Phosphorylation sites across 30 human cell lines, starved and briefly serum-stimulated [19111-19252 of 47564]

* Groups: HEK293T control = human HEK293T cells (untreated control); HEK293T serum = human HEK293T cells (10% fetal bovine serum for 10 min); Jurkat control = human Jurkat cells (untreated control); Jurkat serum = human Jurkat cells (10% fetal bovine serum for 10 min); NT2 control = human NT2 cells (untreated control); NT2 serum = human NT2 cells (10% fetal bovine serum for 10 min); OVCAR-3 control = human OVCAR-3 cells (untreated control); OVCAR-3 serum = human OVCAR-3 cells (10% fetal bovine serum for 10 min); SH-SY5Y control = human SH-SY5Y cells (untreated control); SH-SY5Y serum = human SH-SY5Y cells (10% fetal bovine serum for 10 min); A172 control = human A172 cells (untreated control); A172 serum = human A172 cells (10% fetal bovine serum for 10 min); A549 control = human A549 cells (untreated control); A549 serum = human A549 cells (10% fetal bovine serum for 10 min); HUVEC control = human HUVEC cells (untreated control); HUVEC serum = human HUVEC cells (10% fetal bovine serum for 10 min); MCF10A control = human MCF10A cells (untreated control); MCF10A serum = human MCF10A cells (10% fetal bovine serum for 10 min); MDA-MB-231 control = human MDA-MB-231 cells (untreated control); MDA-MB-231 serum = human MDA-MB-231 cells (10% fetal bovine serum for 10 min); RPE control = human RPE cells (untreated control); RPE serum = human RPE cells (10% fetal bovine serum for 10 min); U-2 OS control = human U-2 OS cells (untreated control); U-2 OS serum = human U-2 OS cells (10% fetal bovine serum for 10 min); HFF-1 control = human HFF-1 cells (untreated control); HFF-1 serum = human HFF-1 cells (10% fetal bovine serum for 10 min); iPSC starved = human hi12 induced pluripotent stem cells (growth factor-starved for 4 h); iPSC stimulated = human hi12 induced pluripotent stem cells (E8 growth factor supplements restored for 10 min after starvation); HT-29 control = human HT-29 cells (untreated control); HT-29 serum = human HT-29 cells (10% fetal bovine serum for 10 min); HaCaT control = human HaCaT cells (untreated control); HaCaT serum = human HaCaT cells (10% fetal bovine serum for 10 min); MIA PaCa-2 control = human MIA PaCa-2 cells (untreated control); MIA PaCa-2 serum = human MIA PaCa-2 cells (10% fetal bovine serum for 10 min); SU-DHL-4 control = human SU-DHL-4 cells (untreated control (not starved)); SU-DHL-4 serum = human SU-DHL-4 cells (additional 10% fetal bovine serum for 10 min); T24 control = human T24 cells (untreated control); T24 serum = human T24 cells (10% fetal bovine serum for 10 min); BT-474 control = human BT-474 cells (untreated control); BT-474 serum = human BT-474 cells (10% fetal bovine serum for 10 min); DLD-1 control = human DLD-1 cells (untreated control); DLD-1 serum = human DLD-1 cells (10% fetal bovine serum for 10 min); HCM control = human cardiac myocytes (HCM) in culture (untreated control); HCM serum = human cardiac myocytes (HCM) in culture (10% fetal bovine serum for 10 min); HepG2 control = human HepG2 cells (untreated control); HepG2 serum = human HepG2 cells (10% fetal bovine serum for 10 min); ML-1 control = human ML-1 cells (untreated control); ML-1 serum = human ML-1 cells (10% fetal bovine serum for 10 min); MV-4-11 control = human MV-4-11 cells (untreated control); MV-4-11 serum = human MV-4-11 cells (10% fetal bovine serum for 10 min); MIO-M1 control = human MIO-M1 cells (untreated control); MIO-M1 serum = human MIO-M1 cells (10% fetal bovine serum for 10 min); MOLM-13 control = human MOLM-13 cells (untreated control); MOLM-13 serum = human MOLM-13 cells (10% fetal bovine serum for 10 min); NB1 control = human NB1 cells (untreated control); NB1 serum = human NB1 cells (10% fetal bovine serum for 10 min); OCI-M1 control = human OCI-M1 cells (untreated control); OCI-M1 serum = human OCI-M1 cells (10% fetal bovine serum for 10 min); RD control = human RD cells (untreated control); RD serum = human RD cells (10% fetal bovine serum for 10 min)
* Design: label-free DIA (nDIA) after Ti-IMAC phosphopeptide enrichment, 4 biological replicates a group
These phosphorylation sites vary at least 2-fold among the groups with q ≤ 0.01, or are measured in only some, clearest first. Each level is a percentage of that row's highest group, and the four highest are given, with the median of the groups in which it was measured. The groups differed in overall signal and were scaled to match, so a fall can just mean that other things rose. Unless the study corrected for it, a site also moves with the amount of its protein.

* SRCAP S349 Helicase SRCAP [Q6ZRS2]	HEK293T control (100), HEK293T serum (70), BT-474 serum (68), MOLM-13 serum (66), median of 60 (28)
* BMS1 S552 Ribosome biogenesis protein BMS1 homolog [Q14692]	Jurkat control (100), Jurkat serum (100), OCI-M1 control (100), HepG2 control (91), median of 60 (49)
* BCL7A S103 B-cell CLL/lymphoma 7 protein family member A [Q4VC05]	MOLM-13 control (100), MOLM-13 serum (100), Jurkat serum (58), Jurkat control (42), median of 22 (11)
* AFDN T1469 Afadin [P55196]	HepG2 serum (100), HepG2 control (88), HUVEC serum (21), MCF10A control (21), median of 32 (9)
* PLEKHG5 S919 Pleckstrin homology domain-containing family G member 5 [O94827]	HUVEC control (100), T24 serum (71), RPE control (57), HUVEC serum (56), median of 24 (21)
* ANAPC2 S499 Anaphase-promoting complex subunit 2 [Q9UJX6]	MCF10A control (100), MCF10A serum (97), MDA-MB-231 serum (41), RPE control (37), median of 46 (8)
* STX16 S246 Syntaxin-16 [O14662]	BT-474 serum (100), BT-474 control (88), HepG2 serum (21), SU-DHL-4 serum (15), median of 40 (4)
* TICRR S1595 Treslin [Q7Z2Z1]	Jurkat serum (100), Jurkat control (80), HEK293T serum (75), iPSC stimulated (66), median of 20 (40)
* SYNPO2 T626 Synaptopodin-2 [Q9UMS6]	HFF-1 serum (100), HFF-1 control (76), HCM serum (53), HCM control (52), median of 12 (10)
* HUWE1 S2595 E3 ubiquitin-protein ligase HUWE1 [Q7Z6Z7]	HaCaT serum (100), MV-4-11 control (62), MV-4-11 serum (60), T24 serum (53), median of 60 (17)
* ADRM1 S213 Proteasomal ubiquitin receptor ADRM1 [Q16186]	OVCAR-3 control (100), OVCAR-3 serum (98), T24 serum (80), SH-SY5Y control (66), median of 22 (21)
* LARP1 T526 La-related protein 1 [Q6PKG0]	HaCaT control (100), SU-DHL-4 control (78), SU-DHL-4 serum (77), HT-29 serum (69), median of 60 (22)
* NTSR1 S401 Neurotensin receptor type 1 [P30989]	HT-29 control (100), HT-29 serum (90), MOLM-13 control (82), MOLM-13 serum (81), median of 14 (16)
* SPECC1 T78 Cytospin-B [Q5M775]	MIO-M1 serum (100), MIO-M1 control (54), MIA PaCa-2 serum (12), MOLM-13 control (9), median of 14 (4)
* BCL7C S126 B-cell CLL/lymphoma 7 protein family member C [Q8WUZ0]	MV-4-11 serum (100), MIO-M1 serum (95), MV-4-11 control (87), BT-474 serum (85), median of 46 (42)
* SRSF2 S2 Serine/arginine-rich splicing factor 2 [Q01130]	SU-DHL-4 control (100), SU-DHL-4 serum (69), MOLM-13 control (67), ML-1 serum (63), median of 60 (18)
* SCEL T397 Sciellin [O95171]	HaCaT control (100), DLD-1 control (85), HaCaT serum (77), DLD-1 serum (74), median of 12 (17)
* FEZ2 S195 Fasciculation and elongation protein zeta-2 [Q9UHY8]	HepG2 control (100), HepG2 serum (98), iPSC stimulated (76), iPSC starved (74), median of 56 (33)
* FAM168A S6 Protein FAM168A [Q92567]	BT-474 serum (100), HFF-1 serum (94), BT-474 control (85), HCM serum (80), median of 60 (22)
* PEX14 S274 Peroxisomal membrane protein PEX14 [O75381]	OVCAR-3 control (100), OVCAR-3 serum (89), U-2 OS control (82), DLD-1 control (82), median of 52 (49)
* SPEN S2159 Msx2-interacting protein [Q96T58]	HEK293T control (100), HEK293T serum (95), SH-SY5Y serum (35), SH-SY5Y control (33), median of 60 (13)
* BRPF3 S886 Bromodomain and PHD finger-containing protein 3 [Q9ULD4]	iPSC stimulated (100), iPSC starved (93), HEK293T serum (68), HEK293T control (63), median of 24 (20)
* CDK12 S341 Cyclin-dependent kinase 12 [Q9NYV4]	BT-474 control (100), BT-474 serum (92), RD control (48), HepG2 control (39), median of 40 (14)
* CWC22 S866 Pre-mRNA-splicing factor CWC22 homolog [Q9HCG8]	NT2 control (100), NT2 serum (66), T24 serum (45), SU-DHL-4 control (41), median of 46 (13)
* TOP1 S10 DNA topoisomerase 1 [P11387]	MDA-MB-231 serum (100), iPSC stimulated (92), MIA PaCa-2 serum (85), MIA PaCa-2 control (79), median of 60 (29)
* SPEN S770 Msx2-interacting protein [Q96T58]	MDA-MB-231 control (100), SU-DHL-4 control (69), MOLM-13 control (50), HT-29 control (47), median of 52 (15)
* ARHGAP31 T237 Rho GTPase-activating protein 31 [Q2M1Z3]	HUVEC control (100), MIO-M1 serum (47), HUVEC serum (47), MIO-M1 control (46), median of 24 (11)
* PCNX1 S735 Pecanex-like protein 1 [Q96RV3]	U-2 OS serum (100), U-2 OS control (92), RD serum (75), MIA PaCa-2 control (73), median of 34 (20)
* RBMXL1 S88 RNA binding motif protein, X-linked-like-1 [Q96E39]	NB1 serum (100), NB1 control (95), OVCAR-3 control (89), SH-SY5Y serum (88), median of 60 (47)
* HPS5 S461 BLOC-2 complex member HPS5 [Q9UPZ3]	Jurkat serum (100), Jurkat control (65), OCI-M1 control (59), OCI-M1 serum (57), median of 54 (11)
* CLTA S236 Clathrin light chain A [P09496]	HFF-1 control (100), MIO-M1 control (96), OVCAR-3 control (95), HFF-1 serum (85), median of 40 (47)
* ARHGEF2 S133 Rho guanine nucleotide exchange factor 2 [Q92974]	OCI-M1 control (100), OCI-M1 serum (79), HCM control (41), MV-4-11 control (30), median of 34 (7)
* EXOC4 S468 Exocyst complex component 4 [Q96A65]	HCM serum (100), HUVEC control (89), HCM control (80), OVCAR-3 control (80), median of 60 (30)
* SF3A3 S292 Splicing factor 3A subunit 3 [Q12874]	Jurkat serum (100), SU-DHL-4 control (78), HT-29 serum (70), Jurkat control (65), median of 36 (24)
* CSPP1 S920 Centrosome and spindle pole-associated protein 1 [Q1MSJ5]	MOLM-13 serum (100), MOLM-13 control (95), Jurkat control (94), Jurkat serum (94), median of 60 (42)
* PUF60 T314 Poly(U)-binding-splicing factor PUF60 [Q9UHX1]	HFF-1 serum (100), DLD-1 serum (78), MCF10A serum (75), HCM serum (73), median of 60 (19)
* HDAC1 S406 Histone deacetylase 1 [Q13547]	T24 serum (100), T24 control (89), RD serum (61), SU-DHL-4 serum (50), median of 28 (14)
* RBL2 S952 Retinoblastoma-like protein 2 [Q08999]	SU-DHL-4 control (100), SU-DHL-4 serum (84), HaCaT control (52), HaCaT serum (44), median of 18 (6)
* KRT8 S247 Keratin, type II cytoskeletal 8 [P05787]	HT-29 control (100), HT-29 serum (96), HepG2 control (89), ML-1 serum (87), median of 18 (29)
* PCF11 S509 Pre-mRNA cleavage complex 2 protein Pcf11 [O94913]	SU-DHL-4 serum (100), SU-DHL-4 control (91), NT2 control (58), SH-SY5Y control (46), median of 28 (23)
* SYN2 S575 Synapsin-2 [Q92777]	NB1 control (100), NB1 serum (96), NT2 control (5), iPSC starved (5), median of 10 (3)
* SSH3 S518 Protein phosphatase Slingshot homolog 3 [Q8TE77]	BT-474 control (100), BT-474 serum (59), HT-29 control (34), HT-29 serum (25), median of 10 (16)
* LARP1B S340 and/or S343 La-related protein 1B [Q659C4]	OVCAR-3 control (100), OVCAR-3 serum (91), HEK293T control (62), T24 serum (56), median of 58 (23)
* PEX19 S147 Peroxisomal biogenesis factor 19 [P40855]	NT2 serum (100), MDA-MB-231 serum (86), MDA-MB-231 control (71), A172 serum (69), median of 60 (27)
* CLTC S1494 Clathrin heavy chain 1 [Q00610]	BT-474 serum (100), BT-474 control (90), OCI-M1 control (55), HepG2 serum (55), median of 60 (19)
* UBAP2 S432 Ubiquitin-associated protein 2 [Q5T6F2]	OVCAR-3 serum (100), OVCAR-3 control (78), iPSC stimulated (65), iPSC starved (54), median of 48 (19)
* IRF2BPL S662 Probable E3 ubiquitin-protein ligase IRF2BPL [Q9H1B7]	OVCAR-3 control (100), NT2 control (97), SH-SY5Y control (97), NB1 control (92), median of 60 (25)
* SCAF1 S965 Splicing factor, arginine/serine-rich 19 [Q9H7N4]	MIA PaCa-2 serum (100), MIA PaCa-2 control (93), SU-DHL-4 serum (53), HaCaT control (35), median of 18 (13)
* PAPOLG S648 Poly(A) polymerase gamma [Q9BWT3]	NT2 control (100), NT2 serum (89), SU-DHL-4 control (88), SU-DHL-4 serum (75), median of 60 (22)
* USP24 S1285 Ubiquitin carboxyl-terminal hydrolase 24 [Q9UPU5]	HCM control (100), HepG2 serum (80), HCM serum (78), ML-1 control (60), median of 60 (19)
* DNTTIP2 S121 Deoxynucleotidyltransferase terminal-interacting protein 2 [Q5QJE6]	iPSC starved (100), DLD-1 control (95), RD control (67), RD serum (66), median of 14 (32)
* CCNT2 S601 Cyclin-T2 [O60583]	HepG2 control (100), MCF10A control (89), HepG2 serum (80), HUVEC control (78), median of 60 (27)
* TANC2 S1534 Protein TANC2 [Q9HCD6]	NB1 control (100), A549 serum (92), MCF10A control (80), A549 control (57), median of 44 (16)
* CHD2 S1801 Chromodomain-helicase-DNA-binding protein 2 [O14647]	NT2 control (100), SH-SY5Y control (92), SH-SY5Y serum (77), HUVEC control (73), median of 52 (22)
* PRR12 Y913 Proline-rich protein 12 [Q9ULL5]	U-2 OS serum (100), HT-29 serum (87), MV-4-11 serum (68), MV-4-11 control (64), median of 28 (22)
* CDC5L S303 Cell division cycle 5-like protein [Q99459]	HEK293T serum (100), HEK293T control (77), MDA-MB-231 control (53), SU-DHL-4 serum (52), median of 60 (19)
* NIPBL S150 Nipped-B-like protein [Q6KC79]	SU-DHL-4 control (100), SU-DHL-4 serum (94), SH-SY5Y control (67), MOLM-13 control (62), median of 60 (17)
* USP36 S807 Ubiquitin carboxyl-terminal hydrolase 36 [Q9P275]	MIA PaCa-2 serum (100), MIA PaCa-2 control (92), HepG2 serum (81), HepG2 control (67), median of 30 (26)
* TJP3 S856 Tight junction protein ZO-3 [O95049]	HaCaT control (100), HT-29 serum (74), HT-29 control (70), OVCAR-3 control (66), median of 12 (7)
* ANK3 S1646 Ankyrin-3 [Q12955]	HCM serum (100), HCM control (28), HEK293T control (2), HEK293T serum (2), median of 8 (<1)
* CDC42BPA S1651 Serine/threonine-protein kinase MRCK alpha [Q5VT25]	HUVEC serum (100), HUVEC control (67), NB1 serum (47), HCM serum (36), median of 50 (15)
* ARFGAP2 S368 ADP-ribosylation factor GTPase-activating protein 2 [Q8N6H7]	HaCaT serum (100), HCM serum (82), HT-29 control (75), MOLM-13 control (65), median of 60 (27)
* PSMA2 S14 Proteasome subunit alpha type-2 [P25787]	HT-29 serum (100), HT-29 control (99), MIA PaCa-2 serum (71), MDA-MB-231 serum (57), median of 24 (21)
* KIAA0930 S362 Uncharacterized protein KIAA0930 [Q6ICG6]	MV-4-11 serum (100), MV-4-11 control (97), MOLM-13 serum (74), MOLM-13 control (72), median of 60 (33)
* PRRC2C S1476 Protein PRRC2C [Q9Y520]	OCI-M1 control (100), iPSC starved (100), iPSC stimulated (94), OCI-M1 serum (74), median of 32 (20)
* ATN1 S101 Atrophin-1 [P54259]	RPE serum (100), RPE control (100), NT2 serum (98), NT2 control (81), median of 58 (32)
* PLEKHA5 S885 Pleckstrin homology domain-containing family A member 5 [Q9HAU0]	RPE control (100), NT2 control (90), HFF-1 serum (90), HFF-1 control (88), median of 48 (23)
* DCDC2 S300 Doublecortin domain-containing protein 2 [Q9UHG0]	OVCAR-3 control (100), OVCAR-3 serum (52), HepG2 control (41), HepG2 serum (38), median of 14 (27)
* NAV2 S1582 Neuron navigator 2 [Q8IVL1]	RD control (100), RD serum (66), HepG2 control (22), ML-1 control (19), median of 24 (6)
* SNAP23 T157 Synaptosomal-associated protein 23 [O00161]	A172 serum (100), A172 control (40), HFF-1 serum (37), iPSC stimulated (20), median of 32 (10)
* SMAP S87 Small acidic protein [O00193]	MV-4-11 control (100), MV-4-11 serum (68), T24 serum (41), MCF10A serum (38), median of 54 (10)
* SOS1 S1078 Son of sevenless homolog 1 [Q07889]	SH-SY5Y serum (100), OCI-M1 control (95), OCI-M1 serum (79), SH-SY5Y control (53), median of 44 (12)
* NFATC2IP S390 NFATC2-interacting protein [Q8NCF5]	MIO-M1 serum (100), MIA PaCa-2 serum (94), DLD-1 serum (86), MDA-MB-231 serum (80), median of 22 (12)
* DNAJB4 S248 DnaJ homolog subfamily B member 4 [Q9UDY4]	HUVEC control (100), HUVEC serum (94), HCM serum (36), HCM control (34), median of 14 (6)
* TOPBP1 T861 DNA topoisomerase 2-binding protein 1 [Q92547]	OVCAR-3 control (100), HEK293T control (64), OVCAR-3 serum (45), SH-SY5Y control (39), median of 32 (12)
* LPXN S19 Leupaxin [O60711]	Jurkat serum (100), MV-4-11 serum (85), OCI-M1 serum (82), Jurkat control (82), median of 18 (36)
* VEPH1 S509 Ventricular zone-expressed PH domain-containing protein homolog 1 [Q14D04]	RPE control (100), HUVEC control (62), RPE serum (41), HUVEC serum (41), median of 10 (8)
* PIGG S639 GPI ethanolamine phosphate transferase 2, catalytic subunit [Q5H8A4]	ML-1 serum (100), ML-1 control (92), HepG2 control (54), HepG2 serum (48), median of 30 (13)
* NHSL3 T531 NHS-like protein 3 [Q9P206]	HT-29 control (100), HT-29 serum (98), MCF10A control (26), RPE control (23), median of 36 (4)
* OIP5 T221 Protein Mis18-beta [O43482]	MOLM-13 serum (100), NT2 serum (96), NT2 control (94), MOLM-13 control (93), median of 40 (26)
* GORASP2 T225 Golgi reassembly-stacking protein 2 [Q9H8Y8]	HCM serum (100), HepG2 serum (69), HepG2 control (59), BT-474 serum (53), median of 60 (23)
* SMC4 S41 Structural maintenance of chromosomes protein 4 [Q9NTJ3]	A172 serum (100), A172 control (94), MDA-MB-231 serum (94), A549 control (90), median of 60 (43)
* MCRIP1 S21 Mapk-regulated corepressor-interacting protein 1 [C9JLW8]	NB1 control (100), NB1 serum (99), SH-SY5Y control (84), HEK293T control (76), median of 60 (44)
* UTF1 S245 Undifferentiated embryonic cell transcription factor 1 [Q5T230]	iPSC stimulated (100), iPSC starved (99), NT2 serum (67), NT2 control (64), median of 6 (64)
* RERE S675 Arginine-glutamic acid dipeptide repeats protein [Q9P2R6]	OVCAR-3 serum (100), OVCAR-3 control (83), NT2 serum (60), SH-SY5Y serum (34), median of 36 (8)
* PKM Y105 Pyruvate kinase PKM [P14618]	SU-DHL-4 control (100), SU-DHL-4 serum (74), MV-4-11 control (57), MV-4-11 serum (53), median of 28 (29)
* KNL1 T539 Outer kinetochore KNL1 complex subunit KNL1 [Q8NG31]	Jurkat control (100), Jurkat serum (96), MOLM-13 control (68), MOLM-13 serum (66), median of 40 (42)
* SF3B2 S307 Splicing factor 3B subunit 2 [Q13435]	RD control (100), BT-474 control (81), Jurkat serum (77), RD serum (77), median of 40 (25)
* NIFK S187 MKI67 FHA domain-interacting nucleolar phosphoprotein [Q9BYG3]	MOLM-13 serum (100), MOLM-13 control (85), OCI-M1 control (29), MV-4-11 serum (25), median of 16 (11)
* SPATS2L S455 SPATS2-like protein [Q9NUQ6]	HaCaT control (100), T24 serum (86), T24 control (80), HaCaT serum (54), median of 12 (36)
* SCAF11 S588 Protein SCAF11 [Q99590]	BT-474 serum (100), HaCaT control (54), NT2 control (52), DLD-1 serum (51), median of 52 (19)
* CLASP1 S246 CLIP-associating protein 1 [Q7Z460]	U-2 OS serum (100), A172 serum (99), NB1 serum (99), NB1 control (83), median of 56 (22)
* ACACA S835 Acetyl-CoA carboxylase 1 [Q13085]	MOLM-13 control (100), OCI-M1 serum (83), OCI-M1 control (71), SU-DHL-4 control (61), median of 26 (13)
* MYO15B T2248 Unconventional myosin-XVB [Q96JP2]	A549 control (100), A549 serum (91), DLD-1 control (8), DLD-1 serum (5), median of 8 (3)
* HNRNPA3 S14 Heterogeneous nuclear ribonucleoprotein A3 [P51991]	iPSC stimulated (100), iPSC starved (99), OCI-M1 control (77), OCI-M1 serum (74), median of 60 (43)
* EEA1 S70 Early endosome antigen 1 [Q15075]	MDA-MB-231 serum (100), MDA-MB-231 control (77), HUVEC serum (77), HFF-1 control (57), median of 36 (13)
* CGNL1 S112 Cingulin-like protein 1 [Q0VF96]	iPSC stimulated (100), iPSC starved (96), ML-1 control (45), ML-1 serum (26), median of 16 (13)
* CSTF2T S563 Cleavage stimulation factor subunit 2 tau variant [Q9H0L4]	MV-4-11 serum (100), MV-4-11 control (94), BT-474 serum (91), BT-474 control (87), median of 58 (34)
* FLNA S959 Filamin-A [P21333]	MV-4-11 serum (100), MV-4-11 control (58), MOLM-13 control (35), MOLM-13 serum (34), median of 8 (9)
* ARHGAP39 S407 Rho GTPase-activating protein 39 [Q9C0H5]	MDA-MB-231 control (100), BT-474 control (95), A549 control (88), RPE control (88), median of 38 (54)
* AFF1 T697 AF4/FMR2 family member 1 [P51825]	MV-4-11 serum (100), MV-4-11 control (87), OCI-M1 serum (70), MOLM-13 serum (66), median of 60 (18)
* ICE1 S255 Little elongation complex subunit 1 [Q9Y2F5]	A549 serum (100), NT2 control (97), NB1 control (83), BT-474 control (81), median of 58 (32)
* NAV3 T1420 Neuron navigator 3 [Q8IVL0]	RD control (100), RD serum (70), MDA-MB-231 control (45), HCM control (44), median of 26 (7)
* ITGB4 T1512 Integrin beta-4 [P16144]	MCF10A serum (100), MCF10A control (89), DLD-1 control (41), HaCaT serum (41), median of 16 (24)
* KCNN3 S167 Small conductance calcium-activated potassium channel protein 3 [Q9UGI6]	RD control (100), RD serum (75), ML-1 control (3), ML-1 serum (2), median of 10 (<1)
* SH2B3 S330 SH2B adapter protein 3 [Q9UQQ2]	HUVEC serum (100), MDA-MB-231 serum (95), MDA-MB-231 control (84), HUVEC control (83), median of 16 (29)
* NEFH S61 Neurofilament heavy polypeptide [P12036]	NB1 control (100), NB1 serum (99), SH-SY5Y serum (10), SH-SY5Y control (10), median of 8 (5)
* ARHGEF2 S886 Rho guanine nucleotide exchange factor 2 [Q92974]	MIO-M1 serum (100), MCF10A control (98), MDA-MB-231 serum (94), MCF10A serum (88), median of 60 (31)
* THOC7 S197 THO complex subunit 7 [Q6I9Y2]	OCI-M1 serum (100), OCI-M1 control (91), MOLM-13 serum (45), MV-4-11 control (43), median of 26 (10)
* CEP43 S202 Centrosomal protein 43 [O95684]	HEK293T control (100), U-2 OS control (84), Jurkat control (75), U-2 OS serum (73), median of 38 (26)
* MAP4 S853 Microtubule-associated protein 4 [P27816]	HFF-1 control (100), HUVEC serum (93), HCM control (86), HUVEC control (83), median of 44 (10)
* SEC16A S1069 Protein transport protein Sec16A [O15027]	A172 control (100), BT-474 serum (96), A172 serum (93), BT-474 control (92), median of 60 (39)
* RPS6KA1 S720 Ribosomal protein S6 kinase alpha-1 [Q15418]	ML-1 serum (100), MCF10A serum (98), DLD-1 serum (80), RPE serum (62), median of 20 (10)
* DAB2IP S728 Disabled homolog 2-interacting protein [Q5VWQ8]	MCF10A serum (100), HaCaT serum (30), MCF10A control (29), BT-474 serum (20), median of 12 (3)
* MFF S21 Mitochondrial fission factor [Q9GZY8]	ML-1 control (100), ML-1 serum (78), A172 serum (39), MIA PaCa-2 serum (36), median of 26 (21)
* GLI1 S937 Zinc finger protein GLI1 [P08151]	NT2 control (100), iPSC starved (88), iPSC stimulated (78), NT2 serum (73), median of 12 (22)
* PKMYT1 S94 Membrane-associated tyrosine- and threonine-specific cdc2-inhibitory kinase [Q99640]	Jurkat serum (100), Jurkat control (97), OCI-M1 serum (85), iPSC starved (70), median of 44 (35)
* DOCK4 S1724 Dedicator of cytokinesis protein 4 [Q8N1I0]	HUVEC control (100), HUVEC serum (80), ML-1 serum (49), ML-1 control (46), median of 22 (5)
* PPP1R12A S409 Protein phosphatase 1 regulatory subunit 12A [O14974]	MIO-M1 serum (100), MIO-M1 control (92), RPE serum (90), HCM serum (79), median of 60 (25)
* AHNAK S3360 Neuroblast differentiation-associated protein AHNAK [Q09666]	MIO-M1 serum (100), MDA-MB-231 control (47), HCM control (46), ML-1 control (41), median of 26 (15)
* GART S398 Trifunctional purine biosynthetic protein adenosine-3 [P22102]	A172 serum (100), MDA-MB-231 control (99), T24 serum (88), SU-DHL-4 serum (82), median of 14 (37)
* PEAR1 S983 Platelet endothelial aggregation receptor 1 [Q5VY43]	HUVEC control (100), HUVEC serum (92), HCM control (19), HCM serum (7), median of 12 (<1)
* PRDM8 S375 PR domain zinc finger protein 8 [Q9NQV8]	MIA PaCa-2 serum (100), MIA PaCa-2 control (96), HFF-1 control (68), HFF-1 serum (58), median of 26 (7)
* BCAM S598 Basal cell adhesion molecule [P50895]	HT-29 control (100), HT-29 serum (45), ML-1 serum (41), ML-1 control (40), median of 14 (20)
* RIMS2 S1148 Regulating synaptic membrane exocytosis protein 2 [Q9UQ26]	NB1 serum (100), NB1 control (86), BT-474 control (74), BT-474 serum (74), median of 14 (57)
* SGTA T81 Small glutamine-rich tetratricopeptide repeat-containing protein alpha [O43765]	SU-DHL-4 serum (100), SU-DHL-4 control (88), Jurkat control (81), HaCaT serum (53), median of 60 (19)
* SLAIN2 S377 SLAIN motif-containing protein 2 [Q9P270]	HFF-1 control (100), MIO-M1 control (97), OVCAR-3 control (94), RPE control (79), median of 60 (29)
* RASAL3 S988 RAS protein activator like-3 [Q86YV0]	MV-4-11 serum (100), MV-4-11 control (95), Jurkat control (67), Jurkat serum (60), median of 12 (28)
* HUWE1 S2887 E3 ubiquitin-protein ligase HUWE1 [Q7Z6Z7]	NT2 control (100), OVCAR-3 control (93), NT2 serum (83), OVCAR-3 serum (81), median of 52 (41)
* CCDC22 S347 Coiled-coil domain-containing protein 22 [O60826]	SU-DHL-4 serum (100), SU-DHL-4 control (76), MV-4-11 control (<1), MV-4-11 serum (<1), median of 6 (<1)
* HSPE1 S53 10 kDa heat shock protein, mitochondrial [P61604]	HepG2 serum (100), HepG2 control (88), NT2 control (73), HT-29 serum (61), median of 30 (24)
* UPF1 S1127 Regulator of nonsense transcripts 1 [Q92900]	MIA PaCa-2 serum (100), iPSC starved (93), MCF10A serum (91), RPE serum (87), median of 60 (55)
* CYLD S399 Ubiquitin carboxyl-terminal hydrolase CYLD [Q9NQC7]	RPE control (100), MIO-M1 control (97), HCM control (89), HFF-1 control (86), median of 46 (26)
* DENND2C S507 DENN domain-containing protein 2C [Q68D51]	MCF10A control (100), HaCaT serum (62), HaCaT control (61), HEK293T control (59), median of 14 (8)
* PLXNA1 T1615 Plexin-A1 [Q9UIW2]	MIO-M1 control (100), MIA PaCa-2 serum (95), MIO-M1 serum (90), HFF-1 control (89), median of 50 (43)
* SRCAP S250 Helicase SRCAP [Q6ZRS2]	HaCaT serum (100), MV-4-11 control (73), MV-4-11 serum (57), T24 serum (51), median of 26 (11)
* SMARCC1 T553 SWI/SNF complex subunit SMARCC1 [Q92922]	MV-4-11 serum (100), DLD-1 serum (99), U-2 OS serum (95), MV-4-11 control (85), median of 24 (14)
* BLTP1 S4613 Bridge-like lipid transfer protein family member 1 [Q2LD37]	HT-29 control (100), HT-29 serum (87), HUVEC control (65), ML-1 control (64), median of 58 (22)
* SYNRG S494 Synergin gamma [Q9UMZ2]	Jurkat control (100), Jurkat serum (56), SU-DHL-4 control (25), SU-DHL-4 serum (22), median of 32 (2)
* OFD1 S669 Centriole and centriolar satellite protein OFD1 [O75665]	iPSC starved (100), iPSC stimulated (88), OVCAR-3 control (86), SH-SY5Y control (81), median of 54 (36)
* PCM1 T79 Pericentriolar material 1 protein [Q15154]	OVCAR-3 control (100), T24 control (82), OVCAR-3 serum (79), T24 serum (68), median of 46 (19)
* G3BP1 S250 Ras GTPase-activating protein-binding protein 1 [Q13283]	HCM serum (100), U-2 OS serum (77), HFF-1 serum (65), ML-1 serum (61), median of 60 (16)